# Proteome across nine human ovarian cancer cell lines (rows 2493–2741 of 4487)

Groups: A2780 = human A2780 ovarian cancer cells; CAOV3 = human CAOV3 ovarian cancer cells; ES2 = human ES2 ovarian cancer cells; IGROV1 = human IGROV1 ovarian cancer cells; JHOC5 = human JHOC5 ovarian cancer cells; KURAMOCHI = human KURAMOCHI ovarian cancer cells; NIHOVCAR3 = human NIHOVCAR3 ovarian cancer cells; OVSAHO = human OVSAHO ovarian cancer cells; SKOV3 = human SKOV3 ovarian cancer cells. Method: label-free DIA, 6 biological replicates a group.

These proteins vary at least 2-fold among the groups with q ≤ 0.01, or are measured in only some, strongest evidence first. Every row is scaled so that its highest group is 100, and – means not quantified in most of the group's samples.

gene	protein	A2780	CAOV3	ES2	IGROV1	JHOC5	KURAMOCHI	NIHOVCAR3	OVSAHO	SKOV3
SPC25	Kinetochore protein Spc25	42	26	100	35	32	32	32	42	50
EGFR	Epidermal growth factor receptor	53	69	51	19	100	–	34	–	72
USP24	Ubiquitin carboxyl-terminal hydrolase 24	84	90	81	39	100	82	71	76	92
CCNY	Cyclin-Y	49	49	47	26	–	100	26	35	32
HACL1	2-hydroxyacyl-CoA lyase 1	47	–	51	64	100	64	63	24	36
MUC16	Mucin-16	–	–	–	–	–	–	100	14	–
PPIL3	Peptidyl-prolyl cis-trans isomerase-like 3	81	100	78	45	47	59	59	44	32
CPA4	Carboxypeptidase A4	–	12	100	–	–	13	–	21	24
LLGL1	Lethal(2) giant larvae protein homolog 1	46	26	60	79	41	100	73	36	51
ORC5	Origin recognition complex subunit 5	100	50	72	58	49	63	70	51	25
ATXN7L3B	Ataxin-7-like protein 3B	44	40	46	68	71	59	100	39	28
MET	Hepatocyte growth factor receptor	–	23	17	64	100	–	–	–	26
ATP6AP1	V-type proton ATPase subunit S1	40	100	53	60	79	36	46	66	51
YLPM1	YLP motif-containing protein 1	60	59	60	85	40	49	100	44	53
TSG101	Tumor susceptibility gene 101 protein	45	56	60	51	56	50	75	64	100
STAM	Signal transducing adapter molecule 1	44	81	69	53	32	48	34	54	100
HSPA4	Heat shock 70 kDa protein 4	56	55	47	41	55	51	52	100	53
PPIA	Peptidyl-prolyl cis-trans isomerase A	56	100	75	70	69	61	45	47	53
DOCK7	Dedicator of cytokinesis protein 7	83	63	79	42	73	100	63	57	71
RAC1	Ras-related C3 botulinum toxin substrate 1	38	66	100	63	72	57	67	45	71
VPS36	Vacuolar protein-sorting-associated protein 36	75	29	42	59	76	100	65	44	64
GEMIN5	Gem-associated protein 5	100	53	99	83	80	46	67	97	68
RFC3	Replication factor C subunit 3	91	55	100	85	76	64	66	38	58
CASK	Peripheral plasma membrane protein CASK	36	30	25	39	100	34	27	45	40
SENP3	Sentrin-specific protease 3	92	58	70	94	53	100	57	72	28
PDK1	[Pyruvate dehydrogenase (acetyl-transferring)] kinase isozyme 1, mitochondrial	90	–	100	16	38	100	–	88	–
DRAP1	Dr1-associated corepressor	51	42	100	34	71	52	37	72	44
PRPS2	Ribose-phosphate pyrophosphokinase 2	100	37	52	72	73	38	45	94	72
CDC27	Cell division cycle protein 27 homolog	67	65	96	61	100	45	53	38	61
CHD4	Chromodomain-helicase-DNA-binding protein 4	100	71	76	92	47	72	92	94	66
GLMN	Glomulin	100	28	79	76	86	72	73	72	25
GPKOW	G-patch domain and KOW motifs-containing protein	64	64	55	59	100	31	29	57	59
TACC1	Transforming acidic coiled-coil-containing protein 1	–	41	63	28	76	35	35	15	100
DCAF13	DDB1- and CUL4-associated factor 13	78	45	100	84	61	49	80	57	49
KIFC1	Kinesin-like protein KIFC1	27	52	53	46	65	39	58	100	62
CPSF3	Cleavage and polyadenylation specificity factor subunit 3	100	63	97	99	62	42	100	71	85
DNAH8	Dynein axonemal heavy chain 8	13	61	17	16	29	39	100	10	84
FN3K	Fructosamine-3-kinase	31	71	–	29	–	23	–	100	61
DYNC1LI1	Cytoplasmic dynein 1 light intermediate chain 1	65	47	75	71	62	59	100	68	62
BLK	Tyrosine-protein kinase Blk	53	–	72	68	77	24	99	100	–
SYNPO	Synaptopodin	–	21	41	–	20	100	–	29	63
ITGA2	Integrin alpha-2	–	61	100	84	81	24	–	49	–
SAMD1	Sterile alpha motif domain-containing protein 1	100	41	–	32	–	20	41	97	–
CFAP20	Cilia- and flagella-associated protein 20	73	76	80	88	87	69	44	73	100
CBX1	Chromobox protein homolog 1	68	68	44	82	41	66	100	48	96
ARHGAP35	Rho GTPase-activating protein 35	68	37	44	37	36	100	44	36	68
MCMBP	Mini-chromosome maintenance complex-binding protein	87	75	100	75	55	35	56	55	36
EPB41	Protein 4.1	100	50	45	16	68	58	68	76	–
PITPNB	Phosphatidylinositol transfer protein beta isoform	47	100	51	55	54	46	72	32	62
SLC1A4	Neutral amino acid transporter A	21	100	–	–	–	–	–	15	40
RAB12	Ras-related protein Rab-12	47	100	65	38	39	36	97	38	88
TUBG1	Tubulin gamma-1 chain	64	32	68	80	83	41	41	53	100
EPDR1	Mammalian ependymin-related protein 1	–	97	–	–	100	35	–	–	74
PDE12	2',5'-phosphodiesterase 12	77	61	86	91	56	48	74	100	69
ACBD3	Golgi resident protein GCP60	81	96	50	49	64	79	70	100	52
MAP2K3	Dual specificity mitogen-activated protein kinase kinase 3	27	27	100	93	68	47	91	40	–
MCFD2	Multiple coagulation factor deficiency protein 2	56	83	70	47	54	75	35	100	56
NVL	Nuclear valosin-containing protein-like	100	58	65	90	62	69	26	61	24
CYB5R2	NADH-cytochrome b5 reductase 2	–	100	–	44	–	29	–	25	–
ECSIT	Evolutionarily conserved signaling intermediate in Toll pathway, mitochondrial	52	47	29	41	27	43	29	100	–
HELLS	Lymphoid-specific helicase	63	55	53	100	49	–	60	35	16
DPH5	Diphthine methyl ester synthase	34	37	53	23	100	48	61	45	66
YBX2	Y-box-binding protein 2	100	21	–	–	–	42	–	21	–
SPDL1	Protein Spindly	–	28	44	44	23	17	–	45	100
BCAR1	Breast cancer anti-estrogen resistance protein 1	–	47	100	31	73	53	40	–	36
HAX1	HCLS1-associated protein X-1	75	100	43	43	44	52	40	65	22
PRPF4	U4/U6 small nuclear ribonucleoprotein Prp4	100	67	76	79	58	49	87	67	53
GPC1	Glypican-1	25	25	–	55	–	32	24	–	100
COA7	Cytochrome c oxidase assembly factor 7	100	46	68	73	87	48	37	78	–
DNAJC9	DnaJ homolog subfamily C member 9	55	100	68	96	51	39	70	61	95
GTF3C5	General transcription factor 3C polypeptide 5	94	58	97	100	81	57	86	44	64
LRPAP1	Alpha-2-macroglobulin receptor-associated protein	43	59	49	76	52	97	95	100	48
GRIPAP1	GRIP1-associated protein 1	45	100	53	47	93	27	42	83	60
PLGRKT	Plasminogen receptor (KT)	37	–	100	47	73	91	71	37	65
SPRY2	Protein sprouty homolog 2	100	–	18	18	–	–	–	–	–
SLC30A9	Proton-coupled zinc antiporter SLC30A9, mitochondrial	49	51	77	29	29	55	28	100	32
NOP53	Ribosome biogenesis protein NOP53	46	65	100	51	57	–	56	35	59
IGF2R	Cation-independent mannose-6-phosphate receptor	61	50	71	59	62	33	47	50	100
SLC25A17	Peroxisomal membrane protein PMP34	–	100	16	–	27	17	24	–	–
M6PR	Cation-dependent mannose-6-phosphate receptor	53	100	61	44	91	43	69	36	49
HMGN1	Non-histone chromosomal protein HMG-14	52	55	28	63	27	86	100	26	89
CDC37	Hsp90 co-chaperone Cdc37	40	66	51	54	37	43	55	100	58
STK38	Serine/threonine-protein kinase 38	30	50	37	46	51	52	23	38	100
YJU2	Splicing factor YJU2	52	23	40	57	100	–	–	–	–
NCS1	Neuronal calcium sensor 1	60	37	86	58	79	88	100	81	79
SLC27A3	Long-chain fatty acid transport protein 3	–	38	–	14	–	81	100	20	–
EXOSC3	Exosome complex component RRP40	96	34	86	100	76	41	35	51	56
MRPL23	Large ribosomal subunit protein uL23m	57	40	42	44	64	58	56	100	46
TMED10	Transmembrane emp24 domain-containing protein 10	55	100	45	54	85	43	53	80	57
DECR2	Peroxisomal 2,4-dienoyl-CoA reductase [(3E)-enoyl-CoA-producing]	74	100	43	72	86	62	44	25	55
SPCS3	Signal peptidase complex subunit 3	100	98	62	50	81	74	72	72	70
WDR18	WD repeat-containing protein 18	100	65	59	59	45	77	73	55	61
GOLM2	Protein GOLM2	29	100	33	51	35	31	68	63	42
PDLIM2	PDZ and LIM domain protein 2	26	87	26	22	47	100	45	38	64
ATP5MK	ATP synthase F(0) complex subunit k, mitochondrial	65	67	43	44	45	49	60	100	47
YWHAE	14-3-3 protein epsilon	32	31	32	42	28	100	28	34	31
GAN	Gigaxonin	20	24	40	56	100	31	47	20	62
RDH13	Retinol dehydrogenase 13	54	56	–	84	32	98	56	100	32
SYNJ2	Synaptojanin-2	–	–	20	10	55	40	–	–	100
GLTP	Glycolipid transfer protein	34	47	100	45	70	26	43	26	94
RAD18	E3 ubiquitin-protein ligase RAD18	25	21	41	25	100	–	25	–	26
RNASEH2B	Ribonuclease H2 subunit B	100	53	94	50	31	33	64	29	76
SDF2L1	Stromal cell-derived factor 2-like protein 1	100	99	36	93	58	26	51	64	–
CHAF1B	Chromatin assembly factor 1 subunit B	100	30	48	55	39	19	41	20	40
RABEPK	Rab9 effector protein with kelch motifs	88	22	100	66	85	97	81	73	94
IMPA2	Inositol monophosphatase 2	–	45	–	27	–	–	26	–	100
CLPP	ATP-dependent Clp protease proteolytic subunit, mitochondrial	100	42	63	73	60	82	64	75	99
LSM2	U6 snRNA-associated Sm-like protein LSm2	100	41	88	100	76	76	61	74	65
PHLDA3	Pleckstrin homology-like domain family A member 3	–	–	–	45	100	18	23	20	–
SORCS2	VPS10 domain-containing receptor SorCS2	–	–	–	19	–	–	–	100	15
WDFY1	WD repeat and FYVE domain-containing protein 1	75	66	100	41	53	92	58	46	85
BRI3BP	BRI3-binding protein	89	100	38	100	79	36	80	53	64
ZFAND1	AN1-type zinc finger protein 1	45	56	57	29	61	100	–	14	44
SRP54	Signal recognition particle subunit SRP54	68	65	79	75	82	46	100	69	85
SMURF2	E3 ubiquitin-protein ligase SMURF2	–	–	100	–	66	–	41	–	20
NIF3L1	NIF3-like protein 1	81	57	54	62	35	100	70	76	58
C4A/C4B	Complement C4-A	100	70	45	29	42	39	76	49	73
GIT2	ARF GTPase-activating protein GIT2	–	24	39	30	37	35	40	31	100
FEN1	Flap endonuclease 1	70	73	68	100	56	62	89	48	72
CLASP1	CLIP-associating protein 1	52	47	42	57	100	57	44	45	76
SURF4	Surfeit locus protein 4	71	37	74	64	32	100	64	64	67
CMTM6	CKLF-like MARVEL transmembrane domain-containing protein 6	32	100	50	29	78	31	86	47	40
H2AZ1/H2AZ2	Histone H2A.Z	100	85	85	77	44	91	92	89	61
NLRP2	NACHT, LRR and PYD domains-containing protein 2	53	–	–	–	31	100	–	–	93
NHLRC2	NHL repeat-containing protein 2	65	100	57	56	52	48	58	69	64
LXN	Latexin	48	50	95	–	–	48	100	31	65
LAMB3	Laminin subunit beta-3	–	–	22	–	100	–	18	–	26
ZMYND8	MYND-type zinc finger-containing chromatin reader ZMYND8	100	26	52	36	–	55	28	43	26
PSMD6	26S proteasome non-ATPase regulatory subunit 6	69	64	73	68	80	47	70	54	100
VPS45	Vacuolar protein sorting-associated protein 45	44	72	55	39	38	95	100	80	65
MPST	3-mercaptopyruvate sulfurtransferase	63	48	36	100	53	68	32	45	40
HTT	Huntingtin	66	100	72	52	42	62	46	35	74
PEX16	Peroxisomal membrane protein PEX16	38	28	44	22	42	19	48	100	33
BICD2	Protein bicaudal D homolog 2	57	28	78	40	82	38	46	32	100
DDX10	Probable ATP-dependent RNA helicase DDX10	100	36	53	93	79	34	50	60	41
LTBP1	Latent-transforming growth factor beta-binding protein 1	–	–	–	16	–	42	100	–	–
RBM34	RNA-binding protein 34	100	80	88	80	73	44	96	72	48
PRIM1	DNA primase small subunit	100	42	88	69	73	–	61	46	29
RPS26	Small ribosomal subunit protein eS26	60	45	100	71	71	49	80	58	68
OSBPL9	Oxysterol-binding protein-related protein 9	33	95	60	33	100	71	48	64	63
G3BP2	Ras GTPase-activating protein-binding protein 2	79	35	63	67	62	62	100	59	57
MID1	E3 ubiquitin-protein ligase Midline-1	–	–	–	–	–	100	18	33	61
UNG	Uracil-DNA glycosylase	32	44	33	71	26	41	56	100	46
MOCS2	Molybdopterin synthase catalytic subunit	–	29	96	58	100	75	25	64	88
TDP1	Tyrosyl-DNA phosphodiesterase 1	98	29	100	32	15	–	69	–	–
MPLKIP	M-phase-specific PLK1-interacting protein	23	17	43	35	27	17	100	–	–
DPYD	Dihydropyrimidine dehydrogenase [NADP(+)]	43	–	22	100	–	–	60	–	–
INO80	Chromatin-remodeling ATPase INO80	63	29	37	40	27	29	100	46	22
PAK1IP1	p21-activated protein kinase-interacting protein 1	48	43	100	67	88	42	52	78	44
MEMO1	Protein MEMO1	78	57	78	45	60	100	72	36	84
AGFG2	Arf-GAP domain and FG repeat-containing protein 2	21	100	27	50	42	98	–	58	–
AP3D1	AP-3 complex subunit delta-1	75	56	75	85	53	50	48	57	100
LEO1	RNA polymerase-associated protein LEO1	98	42	58	65	46	42	100	58	30
SAR1A	Small COPII coat GTPase SAR1A	60	99	75	63	44	55	88	100	76
TRIM47	E3 ubiquitin-protein ligase TRIM47	–	100	–	–	67	–	–	–	19
DRG2	Developmentally-regulated GTP-binding protein 2	60	33	100	51	75	60	50	65	67
TTLL12	Tubulin--tyrosine ligase-like protein 12	76	89	59	83	81	68	50	100	71
SUPT6H	Transcription elongation factor SPT6	77	39	54	78	38	48	100	54	51
MCRIP1	Mapk-regulated corepressor-interacting protein 1	39	29	100	41	98	47	57	50	73
MTCL1	Microtubule cross-linking factor 1	23	52	38	13	29	24	100	13	69
RHOT1	Mitochondrial Rho GTPase 1	67	37	44	58	63	56	58	83	100
SEC63	Translocation protein SEC63 homolog	47	50	82	64	100	69	63	64	79
RBM25	RNA-binding protein 25	100	74	72	93	76	62	74	48	72
ZNF428	Zinc finger protein 428	36	58	39	80	31	100	–	30	43
VKORC1L1	Vitamin K epoxide reductase complex subunit 1-like protein 1	79	100	48	59	65	94	46	83	34
ZBTB10	Zinc finger and BTB domain-containing protein 10	16	–	–	100	–	27	–	–	30
PLEKHG2	Pleckstrin homology domain-containing family G member 2	–	–	–	–	–	34	100	22	–
CLPTM1L	Lipid scramblase CLPTM1L	54	100	20	34	52	81	71	72	34
ARMC1	Armadillo repeat-containing protein 1	45	90	56	41	73	100	92	61	44
S100A3	Protein S100-A3	–	–	–	–	–	–	–	23	100
DHRS4	Dehydrogenase/reductase SDR family member 4	54	64	48	53	79	68	100	28	68
MARCHF5	E3 ubiquitin-protein ligase MARCHF5	48	88	78	57	85	69	77	100	37
EGLN1	Egl nine homolog 1	44	68	47	38	100	41	28	37	29
CRELD2	Protein disulfide isomerase CRELD2	14	40	–	29	26	100	–	52	–
TRIP13	Pachytene checkpoint protein 2 homolog	60	69	54	45	56	100	71	63	66
THUMPD1	THUMP domain-containing protein 1	86	60	78	73	100	74	45	46	82
COA4	Cytochrome c oxidase assembly factor 4 homolog, mitochondrial	67	65	80	61	66	32	90	100	50
NUDT9	ADP-ribose pyrophosphatase, mitochondrial	88	31	37	67	60	53	45	100	60
SLC29A1	Equilibrative nucleoside transporter 1	100	93	100	98	68	35	–	78	90
NUDT3	Diphosphoinositol polyphosphate phosphohydrolase 1	70	51	61	72	48	100	45	75	66
NANS	N-acetylneuraminate-9-phosphate synthase	47	59	41	47	53	62	56	100	98
EIF2B2	Translation initiation factor eIF2B subunit beta	44	91	73	33	100	46	64	90	69
HIGD1A	HIG1 domain family member 1A, mitochondrial	54	48	30	69	38	36	100	42	33
PPIL2	RING-type E3 ubiquitin-protein ligase PPIL2	45	100	23	44	39	31	40	–	43
CLASP2	CLIP-associating protein 2	100	40	47	80	45	55	63	50	37
CSTF1	Cleavage stimulation factor subunit 1	65	43	98	100	75	63	90	92	68
IQGAP2	Ras GTPase-activating-like protein IQGAP2	–	100	46	31	37	43	24	91	–
MAT2B	Methionine adenosyltransferase 2 subunit beta	60	100	66	51	57	55	50	62	83
DIP2B	Disco-interacting protein 2 homolog B	43	43	39	27	46	47	100	81	81
XPO1	Exportin-1	85	59	82	68	50	97	100	85	62
FKBP15	FK506-binding protein 15	37	100	42	50	34	67	31	29	67
CLIC5	Chloride intracellular channel protein 5	46	32	33	33	46	9	69	100	–
DHTKD1	2-oxoadipate dehydrogenase complex component E1	25	100	–	42	–	93	47	65	39
RAD51AP1	RAD51-associated protein 1	57	92	100	79	74	23	61	25	–
RANBP1	Ran-specific GTPase-activating protein	63	100	49	55	65	39	44	38	41
CD151	CD151 antigen	–	53	45	35	46	59	43	39	100
SLC37A3	Sugar phosphate exchanger 3	37	–	–	26	–	100	18	34	–
THAP11	THAP domain-containing protein 11	97	–	35	100	–	–	41	21	61
CDC42BPB	Serine/threonine-protein kinase MRCK beta	40	81	45	59	48	53	52	45	100
OTUD4	OTU domain-containing protein 4	68	65	29	25	72	86	100	60	60
TIMM10	Mitochondrial import inner membrane translocase subunit Tim10	75	52	26	64	100	62	80	85	15
UBXN7	UBX domain-containing protein 7	96	100	72	79	50	51	79	95	44
TMED7	Transmembrane emp24 domain-containing protein 7	64	100	44	49	75	36	54	100	60
MRC2	C-type mannose receptor 2	50	37	–	–	–	19	–	–	100
SLC30A1	Proton-coupled zinc antiporter SLC30A1	100	54	19	23	49	57	64	72	47
RETSAT	All-trans-retinol 13,14-reductase	–	36	24	25	100	–	33	29	71
GTSE1	G2 and S phase-expressed protein 1	29	34	70	47	88	39	28	100	33
ACSF2	Medium-chain acyl-CoA ligase ACSF2, mitochondrial	35	85	–	–	–	100	37	68	48
LARP4B	La-related protein 4B	88	100	87	65	60	58	47	95	55
UBE3A	Ubiquitin-protein ligase E3A	100	60	69	67	64	31	75	53	93
NDUFAF7	Protein arginine methyltransferase NDUFAF7, mitochondrial	78	66	39	51	22	100	36	84	60
TTC38	Tetratricopeptide repeat protein 38	78	–	28	100	37	34	20	85	42
PRR11	Proline-rich protein 11	–	17	100	–	86	–	56	–	–
PBX1	Pre-B-cell leukemia transcription factor 1	34	–	–	23	–	100	47	73	–
TRMT61A	tRNA (adenine(58)-N(1))-methyltransferase catalytic subunit TRMT61A	29	58	100	33	94	41	74	62	40
NAGLU	Alpha-N-acetylglucosaminidase	39	64	88	47	56	86	49	27	100
GPX4	Phospholipid hydroperoxide glutathione peroxidase GPX4	41	41	32	40	49	75	39	68	100
GHITM	Growth hormone-inducible transmembrane protein	52	72	37	40	42	35	53	100	50
CDC40	Pre-mRNA-processing factor 17	65	44	92	100	54	46	70	36	46
PHLDB2	Pleckstrin homology-like domain family B member 2	–	40	38	25	43	100	29	–	59
CTDSPL2	CTD small phosphatase-like protein 2	100	63	26	59	–	55	66	26	92
VPS25	Vacuolar protein-sorting-associated protein 25	92	27	58	47	100	78	67	37	75
TMEM30A	Cell cycle control protein 50A	47	67	53	49	71	37	39	100	69
GUK1	Guanylate kinase	44	97	45	44	61	99	32	100	66
NCK1	SH2/SH3 adapter protein NCK1	83	90	76	43	91	100	95	84	83
PSMG4	Proteasome assembly chaperone 4	87	21	72	47	52	42	37	100	–
NARS2	Asparaginyl-tRNA synthetase	35	65	35	61	67	71	39	100	54
PIP5K1A	Phosphatidylinositol 4-phosphate 5-kinase type-1 alpha	72	43	51	44	100	45	34	48	72
NEXN	Nexilin	–	28	76	–	35	100	–	–	38
AHCTF1	Protein ELYS	99	48	68	100	59	63	65	88	49
ARMC10	Armadillo repeat-containing protein 10	47	72	44	48	45	93	49	100	36
SMN1	Survival motor neuron protein	100	36	69	70	64	35	66	76	69
PSMF1	Proteasome inhibitor PI31 subunit	53	77	85	67	100	43	44	81	81
SHC1	SHC-transforming protein 1	95	84	100	64	64	96	52	100	44
CNBP	CCHC-type zinc finger nucleic acid binding protein	31	41	93	49	57	52	100	35	65
ERAL1	GTPase Era, mitochondrial	60	39	79	69	65	31	100	80	59
CISD2	CDGSH iron-sulfur domain-containing protein 2	100	92	51	41	95	45	60	80	48
SLC4A2	Anion exchange protein 2	75	94	33	100	80	83	31	66	–
FZD2	Frizzled-2	100	16	–	16	–	33	–	34	70
GRB10	Growth factor receptor-bound protein 10	25	58	59	84	–	100	26	–	–
RHOT2	Mitochondrial Rho GTPase 2	53	57	37	46	73	100	55	38	70
LRRC1	Leucine-rich repeat-containing protein 1	28	100	17	24	43	18	54	37	14
BROX	BRO1 domain-containing protein BROX	47	79	47	47	44	100	65	68	57
IRF2BPL	Probable E3 ubiquitin-protein ligase IRF2BPL	43	41	34	42	41	46	100	59	71
HYI	Putative hydroxypyruvate isomerase	–	100	53	–	–	–	–	21	–
ENOPH1	Enolase-phosphatase E1	72	56	54	70	100	46	68	38	35
EIF3G	Eukaryotic translation initiation factor 3 subunit G	58	68	77	48	100	49	68	87	63
COMMD1	COMM domain-containing protein 1	29	92	41	26	75	79	61	92	100
EXOSC1	Exosome complex component CSL4	80	55	100	79	72	43	35	40	53